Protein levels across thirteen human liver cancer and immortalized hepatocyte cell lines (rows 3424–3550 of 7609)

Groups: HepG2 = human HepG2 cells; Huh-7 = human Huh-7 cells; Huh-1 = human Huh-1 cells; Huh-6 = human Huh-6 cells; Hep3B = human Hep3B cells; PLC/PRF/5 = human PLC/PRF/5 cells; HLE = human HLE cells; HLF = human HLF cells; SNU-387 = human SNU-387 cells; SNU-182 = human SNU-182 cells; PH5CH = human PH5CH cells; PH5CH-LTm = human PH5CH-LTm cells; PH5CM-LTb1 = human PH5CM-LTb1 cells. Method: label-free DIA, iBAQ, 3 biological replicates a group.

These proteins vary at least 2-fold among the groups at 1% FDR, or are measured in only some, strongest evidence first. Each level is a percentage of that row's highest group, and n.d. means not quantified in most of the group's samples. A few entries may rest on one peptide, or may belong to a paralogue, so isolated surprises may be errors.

symbol	HepG2	Huh-7	Huh-1	Huh-6	Hep3B	PLC/PRF/5	HLE	HLF	SNU-387	SNU-182	PH5CH	PH5CH-LTm	PH5CM-LTb1
YARS1	71	54	58	100	53	58	90	94	73	50	35	43	46
E2F4	20	8	n.d.	43	52	16	17	11	49	14	38	100	62
NAT1	18	29	61	16	59	100	15	11	n.d.	7	36	44	55
EEF1D	23	50	58	46	53	21	45	27	50	37	61	99	100
PPP1R12B	66	61	34	100	54	46	22	23	65	40	35	48	37
PLEKHG2	n.d.	20	6	n.d.	42	5	41	44	n.d.	100	15	n.d.	4
HSPD1	100	47	42	50	50	50	34	30	33	41	38	39	41
PTPRF	77	100	55	35	70	43	26	25	31	55	37	20	28
CENPH	10	12	24	41	14	34	100	50	36	17	75	62	86
VPS45	34	28	43	36	36	52	38	35	63	100	39	31	34
EPHB3	5	n.d.	4	n.d.	n.d.	5	n.d.	n.d.	n.d.	100	n.d.	n.d.	n.d.
TTC28	100	43	7	95	58	66	45	60	2	19	23	41	48
IDI1	46	93	86	73	58	100	37	40	27	36	44	23	26
INPP4A	19	41	31	17	22	32	18	17	98	100	57	51	50
NDFIP2	26	100	17	31	22	99	27	19	46	27	36	55	81
SMCR8	8	5	7	9	6	11	12	13	40	100	6	11	8
CDC37	38	47	30	33	57	32	34	29	37	40	64	85	100
SNRPC	100	81	97	78	91	88	80	95	34	69	75	30	24
N4BP2	23	27	19	18	100	32	23	61	n.d.	20	8	n.d.	13
PFDN1	19	42	22	19	46	10	100	50	93	57	52	53	53
UBXN2A	15	31	9	100	13	56	8	10	41	8	24	16	17
SCOC	31	66	32	23	27	13	100	68	40	67	42	12	8
PRRC2A	60	76	32	41	81	52	100	88	59	64	77	73	75
MRPL27	100	49	76	63	56	55	58	50	39	49	50	27	22
PRRC2B	48	97	57	87	57	24	51	50	45	100	71	66	61
RCC1	59	64	100	85	58	36	59	60	43	30	38	58	49
PHYKPL	21	n.d.	10	n.d.	2	6	n.d.	14	100	97	24	n.d.	n.d.
MYO10	n.d.	n.d.	n.d.	3	2	n.d.	4	11	n.d.	7	6	8	100
REX1BD	n.d.	59	21	11	40	19	54	61	100	15	76	42	24
VPS54	56	54	23	30	76	100	24	21	29	26	8	13	13
SLC16A10	51	77	n.d.	6	100	n.d.	n.d.	n.d.	n.d.	n.d.	n.d.	10	n.d.
RAC1	32	36	34	33	52	34	48	44	100	56	49	62	57
NEO1	58	65	29	100	5	51	41	15	n.d.	57	n.d.	5	n.d.
IQSEC1	49	58	23	30	40	26	24	11	100	58	39	37	41
ATP5F1C	82	61	75	49	48	100	46	44	38	53	32	36	35
ZDHHC12	18	32	28	100	62	77	37	33	9	7	n.d.	n.d.	n.d.
WDR45B	31	42	31	24	11	54	100	47	33	47	16	16	19
XPO5	95	44	100	53	66	61	80	79	35	80	79	75	67
RFC4	44	51	60	47	88	44	70	71	39	37	83	100	94
RTF1	39	38	54	29	52	44	36	35	36	40	76	98	100
FAHD2A	70	50	67	83	33	85	34	34	100	49	53	47	34
DERA	72	41	36	26	90	100	40	62	44	31	37	28	26
PPP1R9A	100	50	9	60	87	66	12	15	15	30	16	22	40
QTRT2	100	89	80	51	91	65	54	53	19	73	81	31	47
PDXK	42	23	22	73	36	100	15	32	37	66	58	32	46
LHFPL2	49	97	83	100	28	20	95	77	68	79	33	n.d.	n.d.
UBE2F	57	46	29	100	45	48	19	20	35	52	19	18	10
RNF11	n.d.	26	n.d.	12	15	n.d.	88	n.d.	100	n.d.	42	62	81
TMED10	100	61	27	54	59	82	39	51	66	79	39	30	26
RMI2	79	22	19	35	54	3	62	73	15	28	47	42	100
FAM118A	100	57	13	87	n.d.	n.d.	10	15	n.d.	18	18	n.d.	n.d.
ELL	24	43	20	45	39	22	27	26	39	36	48	100	72
NFAT5	69	32	12	41	16	24	100	53	20	23	32	47	42
CCDC14	26	77	20	60	31	7	24	24	51	n.d.	75	82	100
GCFC2	76	40	100	30	72	81	89	100	29	87	38	30	26
CAND2	n.d.	n.d.	n.d.	4	20	n.d.	n.d.	n.d.	n.d.	100	5	n.d.	n.d.
SLC33A1	66	57	72	38	100	100	14	19	43	71	47	60	49
PRKD2	22	60	47	37	100	73	95	95	47	91	53	22	16
THYN1	100	52	92	56	33	51	61	62	72	96	43	38	45
MTHFD1	52	30	44	31	37	50	60	36	41	24	66	89	100
KAT8	69	20	37	33	41	30	33	39	12	100	28	19	22
PIGO	42	41	49	72	40	100	16	15	70	73	27	26	35
CYRIA	31	39	32	41	49	26	24	24	27	100	68	66	80
TMEM177	100	53	44	27	47	21	14	11	27	31	36	47	44
MAN1A1	93	99	30	21	45	100	15	19	7	n.d.	n.d.	n.d.	n.d.
NRG1	n.d.	n.d.	n.d.	24	n.d.	n.d.	66	100	n.d.	n.d.	8	7	8
CHMP3	43	34	40	25	100	44	38	53	78	28	54	54	50
AATF	100	41	86	50	34	69	86	79	31	82	47	38	46
C4BPA	100	45	13	41	40	33	18	20	53	60	32	28	47
CRTC3	15	56	55	27	40	31	48	34	100	15	75	n.d.	33
PDK3	14	32	4	30	n.d.	98	23	16	59	100	4	3	13
CALR	54	100	23	34	72	89	52	46	89	56	61	77	69
LZTR1	11	23	15	6	20	16	39	38	13	100	8	4	9
THUMPD1	100	20	32	33	61	33	38	50	54	24	47	44	42
EIF1AD	43	24	66	44	57	18	70	54	42	40	100	82	85
ACTN1	70	48	24	33	61	31	45	65	95	100	60	56	55
DCBLD1	73	83	22	12	75	18	12	16	100	52	26	21	26
ZNF34	n.d.	69	n.d.	10	90	n.d.	50	57	26	n.d.	59	100	57
SLIRP	100	34	63	77	51	89	35	32	28	51	41	34	31
SUGT1	51	100	41	61	24	85	54	76	84	48	75	98	92
MARK2	33	52	55	54	85	62	86	69	30	63	93	91	100
TCEAL1	60	11	29	4	41	60	100	78	31	59	100	84	55
STXBP4	68	95	35	20	100	70	96	79	22	43	40	72	63
SIGIRR	n.d.	n.d.	n.d.	100	47	n.d.	5	n.d.	11	n.d.	n.d.	n.d.	n.d.
CCDC71L	n.d.	n.d.	n.d.	n.d.	n.d.	n.d.	n.d.	7	9	100	n.d.	4	n.d.
ADCK5	23	31	n.d.	12	100	5	24	n.d.	28	18	41	28	21
DR1	21	23	26	21	34	21	60	36	100	28	64	88	95
OVCA2	32	17	100	53	71	58	64	73	43	16	50	48	51
PARS2	80	69	57	100	46	84	12	18	21	84	62	15	8
GSDMD	68	62	67	44	59	39	72	73	30	n.d.	93	82	100
APEH	97	60	100	83	77	97	61	59	63	75	32	35	39
HYPK	17	34	43	8	40	8	100	32	32	49	76	48	45
PYGL	88	86	62	39	42	35	79	77	100	62	50	78	97
CCDC97	29	94	100	53	55	50	68	70	25	44	22	21	16
ATIC	78	40	40	57	71	100	44	62	34	32	33	40	42
NCK2	37	71	28	45	81	26	29	31	100	50	68	75	94
TMEM63B	73	38	41	32	60	100	52	66	90	18	38	49	37
TSPAN3	9	69	19	21	27	14	33	14	26	21	49	100	90
ELAVL2	10	26	6	8	9	10	10	13	9	100	14	19	11
ATAD2B	76	67	69	100	40	26	13	21	8	53	56	61	65
VSIG1	n.d.	n.d.	100	n.d.	5	n.d.	n.d.	n.d.	n.d.	n.d.	n.d.	n.d.	n.d.
FLCN	23	29	53	42	62	32	81	81	23	100	40	29	37
ABITRAM	100	59	47	63	65	22	12	5	3	n.d.	9	31	n.d.
EIF6	58	44	68	42	53	49	96	100	69	32	54	54	53
SFRP1	n.d.	4	3	1	5	4	<1	2	2	100	34	42	15
HIRA	74	100	61	80	79	28	24	31	27	14	43	20	31
MRPL32	100	39	78	55	30	66	34	46	15	64	28	n.d.	n.d.
XIAP	30	40	58	32	27	44	100	81	59	71	54	57	44
TFG	35	100	62	69	67	58	24	32	84	50	45	46	49
MAP4K5	35	34	47	34	23	38	59	60	58	100	69	61	66
GUK1	26	26	27	24	16	33	14	22	42	100	26	21	22
DDI2	100	79	43	76	55	62	62	46	43	69	28	37	36
CAPS	6	n.d.	n.d.	n.d.	100	n.d.	n.d.	n.d.	14	n.d.	n.d.	n.d.	n.d.
ARF5	28	42	38	46	45	41	28	24	100	48	39	42	39
AARS1	75	100	53	44	51	69	77	93	42	30	41	54	55
SLC44A1	55	36	64	52	30	29	5	19	100	8	30	18	20
FAM114A1	28	44	20	34	24	28	68	53	100	42	36	36	31
FOXP4	93	100	28	37	83	20	17	19	16	54	54	50	47
ABL2	37	36	20	36	62	42	46	50	39	68	96	96	100
OGFRL1	n.d.	12	n.d.	5	6	15	28	20	100	77	13	6	9
NT5C3B	74	39	31	54	31	63	70	100	40	41	29	16	27
FERMT1	100	28	82	72	19	19	30	28	23	34	21	17	20
DDX55	100	38	41	73	59	73	56	79	9	42	43	27	38
LRRC57	35	39	53	18	46	100	46	40	62	68	48	53	73
P3H4	28	22	n.d.	81	15	7	8	32	14	100	23	27	25
SHMT2	93	77	100	75	73	59	34	31	41	64	54	66	71
UQCRQ	91	57	100	56	27	52	67	56	35	85	55	24	13